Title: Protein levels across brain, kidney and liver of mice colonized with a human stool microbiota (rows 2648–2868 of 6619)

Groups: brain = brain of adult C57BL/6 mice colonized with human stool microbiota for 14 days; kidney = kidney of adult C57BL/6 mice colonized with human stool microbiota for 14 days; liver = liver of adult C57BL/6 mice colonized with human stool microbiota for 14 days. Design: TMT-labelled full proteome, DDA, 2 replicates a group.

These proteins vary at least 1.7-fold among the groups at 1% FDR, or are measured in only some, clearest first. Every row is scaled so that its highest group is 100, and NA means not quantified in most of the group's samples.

Rab11fip3 – Rab11 family-interacting protein 3 — brain = 31, kidney = 100, liver = 37
Ogfrl1 – Opioid growth factor receptor-like protein 1 — brain = 100, kidney = 30, liver = 34
Ctbp1 – C-terminal-binding protein 1 — brain = 100, kidney = 40, liver = 31
Zdhhc2 – Palmitoyltransferase ZDHHC2 — brain = 100, kidney = 31, liver = 33
Cdh4 – Cadherin-4 — brain = 100, kidney = 28, liver = 28
Shkbp1 – SH3KBP1-binding protein 1 — brain = 31, kidney = 100, liver = 80
Nin – Ninein — brain = 31, kidney = 48, liver = 100
Rasgrp2 – RAS guanyl-releasing protein 2 — brain = 100, kidney = 31, liver = 39
Rabl6 – Rab-like protein 6 — brain = 100, kidney = 61, liver = 31
Aldh3a2 – Aldehyde dehydrogenase family 3 member A2 — brain = 31, kidney = 63, liver = 100
Mocs2 – Molybdopterin synthase catalytic subunit — brain = 31, kidney = 69, liver = 100
Bhmt2 – S-methylmethionine--homocysteine S-methyltransferase BHMT2 — brain = 30, kidney = 37, liver = 100
Thsd7a – Thrombospondin type-1 domain-containing protein 7A — brain = 100, kidney = 63, liver = 27
Ces2b – Carboxylic ester hydrolase — brain = 30, kidney = 100, liver = 56
Rab39b – Ras-related protein Rab-39B — brain = 100, kidney = 31, liver = 45
Cd300lg – CMRF35-like molecule 9 — brain = 31, kidney = 90, liver = 100
Ehbp1 – EH domain-binding protein 1 — brain = 100, kidney = 31, liver = 36
Arhgef16 – Rho guanine nucleotide exchange factor 16 — brain = 39, kidney = 100, liver = 31
Dpagt1 – UDP-N-acetylglucosamine--dolichyl-phosphate N-acetylglucosaminephosphotransferase — brain = 31, kidney = 37, liver = 100
Alpl – Alkaline phosphatase, tissue-nonspecific isozyme — brain = 57, kidney = 100, liver = 28
Treml1 – Trem-like transcript 1 protein — brain = 28, kidney = 100, liver = 90
Dnase2 – Deoxyribonuclease-2-alpha — brain = 31, kidney = 45, liver = 100
Srd5a2 – 3-oxo-5-alpha-steroid 4-dehydrogenase 2 — brain = 31, kidney = 100, liver = 44
Akap12 – A-kinase anchor protein 12 — brain = 100, kidney = 54, liver = 31
Fasn – Fatty acid synthase — brain = 26, kidney = 44, liver = 100
Nphp3 – Nephrocystin-3 — brain = 31, kidney = 100, liver = 54
Nox4 – NADPH oxidase 4 — brain = 38, kidney = 100, liver = 31
Col4a5 – Col4a5 protein — brain = 24, kidney = 100, liver = 30
Ube2d1 – Ubiquitin-conjugating enzyme E2 D1 — brain = 100, kidney = 39, liver = 31
Nit1 – Deaminated glutathione amidase — brain = 29, kidney = 100, liver = 90
Cndp2 – Cytosolic non-specific dipeptidase — brain = 31, kidney = 100, liver = 34
Pak5 – Serine/threonine-protein kinase PAK 5 — brain = 100, kidney = 31, liver = 38
Map2k3 – Dual specificity mitogen-activated protein kinase kinase 3 — brain = 31, kidney = 48, liver = 100
Pdyn – Proenkephalin-B — brain = 100, kidney = 31, liver = 42
Sh3kbp1 – SH3 domain-containing kinase-binding protein 1 — brain = 100, kidney = 39, liver = 31
Ttl – Tubulin--tyrosine ligase — brain = 100, kidney = 29, liver = 31
Cdk5 – Cyclin-dependent kinase 5 — brain = 100, kidney = 32, liver = 32
Slc35d3 – Solute carrier family 35 member D3 — brain = 100, kidney = 29, liver = 26
Ccdc92 – Coiled-coil domain-containing protein 92 — brain = 100, kidney = 32, liver = 30
Mmp17 – Matrix metalloproteinase-17 — brain = 100, kidney = 31, liver = 40
Lrba – Lipopolysaccharide-responsive and beige-like anchor protein — brain = 31, kidney = 100, liver = 39
Rps11 – Small ribosomal subunit protein uS17 — brain = 31, kidney = 53, liver = 100
Apon – Apolipoprotein N — brain = 29, kidney = 65, liver = 100
C4b – Complement C4-B — brain = 26, kidney = 55, liver = 100
Tfec – Transcription factor EC — brain = 100, kidney = 30, liver = 43
Acap3 – Arf-GAP with coiled-coil, ANK repeat and PH domain-containing protein — brain = 100, kidney = 33, liver = 32
Ajm1 – Apical junction component 1 homolog — brain = 100, kidney = 28, liver = 34
Slc20a1 – Sodium-dependent phosphate transporter 1 — brain = 100, kidney = 29, liver = 32
Srgap2 – SLIT-ROBO Rho GTPase-activating protein 2 — brain = 100, kidney = 32, liver = 35
Slc22a17 – Solute carrier family 22 member 17 — brain = 100, kidney = 31, liver = 33
Ugt1a5 – UDP-glucuronosyltransferase — brain = 33, kidney = 28, liver = 100
Rps3 – Small ribosomal subunit protein uS3 — brain = 31, kidney = 51, liver = 100
Slc25a1 – Tricarboxylate transport protein, mitochondrial — brain = 30, kidney = 59, liver = 100
Trim2 – Tripartite motif-containing protein 2 — brain = 100, kidney = 31, liver = 36
Kcnh1 – Voltage-gated delayed rectifier potassium channel KCNH1 — brain = 100, kidney = 35, liver = 32
Acad9 – Complex I assembly factor ACAD9, mitochondrial — brain = 31, kidney = 100, liver = 40
Rpl27a – Large ribosomal subunit protein uL15 — brain = 28, kidney = 70, liver = 100
Hba – Hemoglobin subunit alpha — brain = 23, kidney = 100, liver = 77
Mdga2 – MAM domain-containing glycosylphosphatidylinositol anchor protein 2 — brain = 100, kidney = 32, liver = 32
Ptprt – Receptor-type tyrosine-protein phosphatase T — brain = 100, kidney = 45, liver = 31
Calr – Calreticulin — brain = 31, kidney = 51, liver = 100
Rapgef2 – Rap guanine nucleotide exchange factor 2 — brain = 100, kidney = 32, liver = 31
Slc39a6 – Zinc transporter ZIP6 — brain = 100, kidney = 32, liver = 35
Cyp46a1 – Cholesterol 24-hydroxylase — brain = 100, kidney = 31, liver = 34
Sorcs3 – VPS10 domain-containing receptor SorCS3 — brain = 100, kidney = 31, liver = 45
Tomm40l – Mitochondrial import receptor subunit TOM40B — brain = 100, kidney = 48, liver = 31
Arfgap1 – ADP-ribosylation factor GTPase-activating protein 1 — brain = 100, kidney = 32, liver = 35
Slc25a17 – Peroxisomal membrane protein PMP34 — brain = 31, kidney = 100, liver = 67
Rpl22 – Large ribosomal subunit protein eL22 — brain = 31, kidney = 58, liver = 100
Pycard – Apoptosis-associated speck-like protein containing a CARD — brain = 32, kidney = 100, liver = 33
Plpp4 – Phospholipid phosphatase 4 — brain = 100, kidney = 33, liver = 32
Nuak1 – NUAK family SNF1-like kinase 1 — brain = 100, kidney = 37, liver = 30
Sdr42e1 – Short-chain dehydrogenase/reductase family 42E member 1 — brain = 30, kidney = 66, liver = 100
H2-Q8 – H-2 class I histocompatibility antigen, Q8 alpha chain — brain = 30, kidney = 73, liver = 100
Rcan1 – Calcipressin-1 — brain = 100, kidney = 32, liver = 39
Snap23 – Synaptosomal-associated protein 23 — brain = 30, kidney = 100, liver = 50
Nphs2 – Podocin — brain = 69, kidney = 100, liver = 24
Micu1 – Calcium uptake protein 1, mitochondrial — brain = 100, kidney = 48, liver = 32
Arpc1b – Actin-related protein 2/3 complex subunit 1B — brain = 32, kidney = 89, liver = 100
Shank2 – SH3 and multiple ankyrin repeat domains protein 2 — brain = 100, kidney = 32, liver = 33
Lrrc4c – Leucine-rich repeat-containing protein 4C — brain = 100, kidney = 81, liver = 32
Tnfaip8l1 – Tumor necrosis factor alpha-induced protein 8-like protein 1 — brain = 43, kidney = 32, liver = 100
Srpk2 – SRSF protein kinase 2 — brain = 100, kidney = 39, liver = 32
Ngef – Ephexin-1 — brain = 100, kidney = 32, liver = 32
Ninj1 – Ninjurin-1 — brain = 32, kidney = 71, liver = 100
Rnft1 – E3 ubiquitin-protein ligase RNFT1 — brain = 29, kidney = 100, liver = 100
Rab8b – Ras-related protein Rab-8B — brain = 100, kidney = 41, liver = 30
Sigirr – Single Ig IL-1-related receptor — brain = 31, kidney = 100, liver = 44
Rps25 – Small ribosomal subunit protein eS25 — brain = 32, kidney = 53, liver = 100
Cables2 – CDK5 and ABL1 enzyme substrate 2 — brain = 100, kidney = 31, liver = 41
Cel – Bile salt-activated lipase — brain = 20, kidney = 19, liver = 100
Upk3b – Uroplakin-3b — brain = 32, kidney = 100, liver = 61
Rpl6 – Large ribosomal subunit protein eL6 — brain = 32, kidney = 52, liver = 100
Cd2ap – CD2-associated protein — brain = 32, kidney = 100, liver = 54
Prelp – Prolargin — brain = 30, kidney = 100, liver = 74
Pccb – Propionyl-CoA carboxylase beta chain, mitochondrial — brain = 32, kidney = 100, liver = 76
Tspyl5 – Testis-specific Y-encoded-like protein 5 — brain = 100, kidney = 34, liver = 30
Colgalt1 – Procollagen galactosyltransferase 1 — brain = 32, kidney = 51, liver = 100
Ptprs – Receptor-type tyrosine-protein phosphatase S — brain = 100, kidney = 35, liver = 32
Rack1 – Small ribosomal subunit protein RACK1 — brain = 32, kidney = 53, liver = 100
Stx7 – Syntaxin-7 — brain = 100, kidney = 97, liver = 27
Tpm4 – Tropomyosin alpha-4 chain — brain = 32, kidney = 100, liver = 35
Kif3a – Kinesin-like protein KIF3A — brain = 100, kidney = 40, liver = 31
Serpinf2 – Alpha-2-antiplasmin — brain = 32, kidney = 98, liver = 100
Rps18 – Small ribosomal subunit protein uS13 — brain = 32, kidney = 52, liver = 100
Lrrn1 – Leucine-rich repeat neuronal protein 1 — brain = 100, kidney = 32, liver = 37
Ubash3b – Ubiquitin-associated and SH3 domain-containing protein B — brain = 100, kidney = 34, liver = 31
Spire1 – Protein spire homolog 1 — brain = 100, kidney = 32, liver = 31
Kif12 – Kinesin-like protein KIF12 — brain = 32, kidney = 100, liver = 45
Syt9 – Synaptotagmin-9 — brain = 100, kidney = 32, liver = 35
Adcyap1 – Pituitary adenylate cyclase-activating polypeptide — brain = 67, kidney = 31, liver = 100
Cela2a – Chymotrypsin-like elastase family member 2A — brain = 19, kidney = 25, liver = 100
Crhr1 – Corticotropin-releasing factor receptor 1 — brain = 100, kidney = 32, liver = 40
Tdrkh – Tudor and KH domain-containing protein — brain = 100, kidney = 32, liver = 40
Shroom4 – Protein Shroom4 — brain = 59, kidney = 100, liver = 30
Nrip1 – Nuclear receptor-interacting protein 1 — brain = 100, kidney = 26, liver = 37
Ric3 – Protein RIC-3 — brain = 100, kidney = 33, liver = 32
Fam20a – Pseudokinase FAM20A — brain = 32, kidney = 36, liver = 100
Mid1ip1 – Mid1-interacting protein 1 — brain = 60, kidney = 30, liver = 100
Insrr – Insulin receptor-related protein — brain = 25, kidney = 72, liver = 100
Shisa9 – Protein shisa-9 — brain = 100, kidney = 32, liver = 35
Zg16 – Zymogen granule membrane protein 16 — brain = 18, kidney = 25, liver = 100
Arid5a – AT-rich interactive domain-containing protein 5A — brain = 30, kidney = 100, liver = 70
Wdr37 – WD repeat-containing protein 37 — brain = 100, kidney = 35, liver = 32
Septin8 – Septin-8 — brain = 100, kidney = 32, liver = 38
Hyou1 – Hypoxia up-regulated protein 1 — brain = 32, kidney = 41, liver = 100
Dtna – Dystrobrevin alpha — brain = 100, kidney = 36, liver = 32
Slc10a5 – Sodium/bile acid cotransporter 5 — brain = 31, kidney = 53, liver = 100
Ache – Acetylcholinesterase — brain = 100, kidney = 28, liver = 28
Pcbd2 – Pterin-4-alpha-carbinolamine dehydratase 2 — brain = 32, kidney = 95, liver = 100
Aldh1a3 – Retinaldehyde dehydrogenase 3 — brain = 32, kidney = 72, liver = 100
Ogn – Mimecan — brain = 27, kidney = 100, liver = 49
Brinp1 – BMP/retinoic acid-inducible neural-specific protein 1 — brain = 100, kidney = 32, liver = 30
Atat1 – Alpha-tubulin N-acetyltransferase 1 — brain = 100, kidney = 31, liver = 30
Gclm – Glutamate--cysteine ligase regulatory subunit — brain = 32, kidney = 100, liver = 89
Nudcd3 – NudC domain-containing protein 3 — brain = 100, kidney = 43, liver = 32
Parp14 – Protein mono-ADP-ribosyltransferase PARP14 — brain = 31, kidney = 41, liver = 100
Slc22a1 – Solute carrier family 22 member 1 — brain = 21, kidney = 100, liver = 54
Plekhd1 – Pleckstrin homology domain-containing family D member 1 — brain = 100, kidney = 54, liver = 32
Tcea3 – Transcription elongation factor A protein 3 — brain = 29, kidney = 59, liver = 100
Manf – Mesencephalic astrocyte-derived neurotrophic factor — brain = 32, kidney = 39, liver = 100
Cgref1 – Cell growth regulator with EF hand domain protein 1 — brain = 52, kidney = 100, liver = 32
Tysnd1 – Peroxisomal leader peptide-processing protease — brain = 32, kidney = 100, liver = 96
Pgm1 – Phosphoglucomutase-1 — brain = 32, kidney = 35, liver = 100
Rgs10 – Regulator of G-protein signaling 10 — brain = 100, kidney = 34, liver = 31
Ca4 – Carbonic anhydrase 4 — brain = 100, kidney = 76, liver = 28
Them6 – Protein THEM6 — brain = 100, kidney = 39, liver = 31
Nudt8 – Mitochondrial coenzyme A diphosphatase NUDT8 — brain = 32, kidney = 100, liver = 82
Slc5a6 – Sodium-dependent multivitamin transporter — brain = 53, kidney = 100, liver = 29
Ptpn6 – Tyrosine-protein phosphatase non-receptor type 6 — brain = 32, kidney = 92, liver = 100
Rps19 – Small ribosomal subunit protein eS19 — brain = 32, kidney = 53, liver = 100
Kcna1 – Potassium voltage-gated channel subfamily A member 1 — brain = 100, kidney = 28, liver = 32
Rin3 – Ras and Rab interactor 3 — brain = 32, kidney = 76, liver = 100
Kbtbd11 – Kelch repeat and BTB domain-containing protein 11 — brain = 100, kidney = 38, liver = 30
Gucy1a2 – guanylate cyclase — brain = 100, kidney = 34, liver = 31
Unc80 – Protein unc-80 homolog — brain = 100, kidney = 32, liver = 50
Mapk10 – Mitogen-activated protein kinase 10 — brain = 100, kidney = 32, liver = 33
Ppp2r5b – Serine/threonine-protein phosphatase 2A 56 kDa regulatory subunit beta isoform — brain = 100, kidney = 31, liver = 31
Dysf – Dysferlin — brain = 32, kidney = 100, liver = 60
Alas2 – 5-aminolevulinate synthase, erythroid-specific, mitochondrial — brain = 28, kidney = 32, liver = 100
Ptprk – Receptor-type tyrosine-protein phosphatase kappa — brain = 32, kidney = 100, liver = 44
Acsl4 – Long-chain-fatty-acid--CoA ligase 4 — brain = 32, kidney = 33, liver = 100
Cst3 – Cystatin-C — brain = 100, kidney = 46, liver = 32
Fars2 – Phenylalanine--tRNA ligase, mitochondrial — brain = 32, kidney = 100, liver = 70
Sp110 – Sp110 nuclear body protein — brain = 32, kidney = 100, liver = 73
Hnf4a – Hepatocyte nuclear factor 4-alpha — brain = 31, kidney = 76, liver = 100
Neto2 – Neuropilin and tolloid-like protein 2 — brain = 100, kidney = 34, liver = 32
Ldhc – L-lactate dehydrogenase C chain — brain = 95, kidney = 100, liver = 31
Kcnip1 – A-type potassium channel modulatory protein KCNIP1 — brain = 100, kidney = 32, liver = 41
Slc25a42 – Mitochondrial coenzyme A transporter SLC25A42 — brain = 32, kidney = 100, liver = 76
Bet1 – BET1 homolog — brain = 32, kidney = 58, liver = 100
Rpsa – Small ribosomal subunit protein uS2 — brain = 32, kidney = 52, liver = 100
Idh3b – Isocitrate dehydrogenase — brain = 100, kidney = 65, liver = 31
Amt – Aminomethyltransferase, mitochondrial — brain = 32, kidney = 100, liver = 89
Ap2b1 – AP-2 complex subunit beta — brain = 100, kidney = 33, liver = 33
Folr1 – Folate receptor alpha — brain = 32, kidney = 100, liver = 22
Sptbn4 – Spectrin beta chain — brain = 100, kidney = 33, liver = 34
B630019K06Rik – RIKEN cDNA B630019K06 gene — brain = 69, kidney = 30, liver = 100
Phyhipl – Phytanoyl-CoA hydroxylase-interacting protein-like — brain = 100, kidney = 23, liver = 22
Rab27b – Ras-related protein Rab-27B — brain = 100, kidney = 40, liver = 28
Slc2a4 – Solute carrier family 2, facilitated glucose transporter member 4 — brain = 44, kidney = 100, liver = 32
Cyb5r1 – NADH-cytochrome b5 reductase 1 — brain = 100, kidney = 77, liver = 32
Pzp – Pregnancy zone protein — brain = 30, kidney = 97, liver = 100
Prkd3 – Serine/threonine-protein kinase D3 — brain = 31, kidney = 47, liver = 100
Cacna1g – Voltage-dependent T-type calcium channel subunit alpha — brain = 100, kidney = 38, liver = 32
Trap1 – Heat shock protein 75 kDa, mitochondrial — brain = 32, kidney = 100, liver = 83
Bcat1 – Branched-chain-amino-acid aminotransferase, cytosolic — brain = 100, kidney = 65, liver = 31
Slc36a2 – Proton-coupled amino acid transporter 2 — brain = 64, kidney = 100, liver = 32
Rps6ka5 – Ribosomal protein S6 kinase alpha-5 — brain = 100, kidney = 35, liver = 33
Plpp3 – Phospholipid phosphatase 3 — brain = 100, kidney = 38, liver = 33
Noct – Nocturnin — brain = 100, kidney = 33, liver = 37
Adh7 – All-trans-retinol dehydrogenase [NAD(+)] ADH7 — brain = 26, kidney = 100, liver = 68
Cdk5rap3 – CDK5 regulatory subunit-associated protein 3 — brain = 32, kidney = 46, liver = 100
Msr1 – Macrophage scavenger receptor types I and II — brain = 24, kidney = 33, liver = 100
Chn1 – N-chimaerin — brain = 100, kidney = 33, liver = 40
Gne – Bifunctional UDP-N-acetylglucosamine 2-epimerase/N-acetylmannosamine kinase — brain = 33, kidney = 35, liver = 100
Stx6 – Syntaxin-6 — brain = 100, kidney = 47, liver = 28
Rps2 – Small ribosomal subunit protein uS5 — brain = 31, kidney = 57, liver = 100
Slc6a3 – Sodium-dependent dopamine transporter — brain = 100, kidney = 33, liver = 39
Rpl4 – Large ribosomal subunit protein uL4 — brain = 32, kidney = 52, liver = 100
Rps15 – Small ribosomal subunit protein uS19 — brain = 32, kidney = 53, liver = 100
Shf – SH2 domain-containing adapter protein F — brain = 100, kidney = 33, liver = 36
Gsk3a – Glycogen synthase kinase-3 alpha — brain = 100, kidney = 38, liver = 31
Sdf2l1 – Stromal cell-derived factor 2-like protein 1 — brain = 33, kidney = 37, liver = 100
Man1a1 – Mannosyl-oligosaccharide 1,2-alpha-mannosidase IA — brain = 33, kidney = 76, liver = 100
Slc6a13 – Sodium- and chloride-dependent GABA transporter 2 — brain = 33, kidney = 98, liver = 100
Hapln4 – Hyaluronan and proteoglycan link protein 4 — brain = 100, kidney = 42, liver = 33
Casr – Extracellular calcium-sensing receptor — brain = 33, kidney = 100, liver = 40
Rpl35a – Large ribosomal subunit protein eL33 — brain = 32, kidney = 54, liver = 100
Elovl5 – Very long chain fatty acid elongase 5 — brain = 26, kidney = 30, liver = 100
Adss1 – Adenylosuccinate synthetase isozyme 1 — brain = 100, kidney = 31, liver = 56
Pde8b – High affinity cAMP-specific and IBMX-insensitive 3',5'-cyclic phosphodiesterase 8B — brain = 100, kidney = 33, liver = 35
Tmem82 – Transmembrane protein 82 — brain = 31, kidney = 100, liver = 87
Plin4 – Perilipin-4 — brain = 37, kidney = 100, liver = 26
Tsr2 – Pre-rRNA-processing protein TSR2 homolog — brain = 100, kidney = 37, liver = 33
Uap1l1 – UDP-N-acetylhexosamine pyrophosphorylase-like protein 1 — brain = 35, kidney = 100, liver = 33
Usp31 – Ubiquitin-specific peptidase 31 — brain = 100, kidney = 33, liver = 39
Tmed8 – Protein TMED8 — brain = 100, kidney = 63, liver = 33
Tlcd4 – TLC domain-containing protein 4 — brain = 48, kidney = 25, liver = 100
Rpl28 – Large ribosomal subunit protein eL28 — brain = 33, kidney = 51, liver = 100
Homer2 – Homer protein homolog 2 — brain = 100, kidney = 33, liver = 46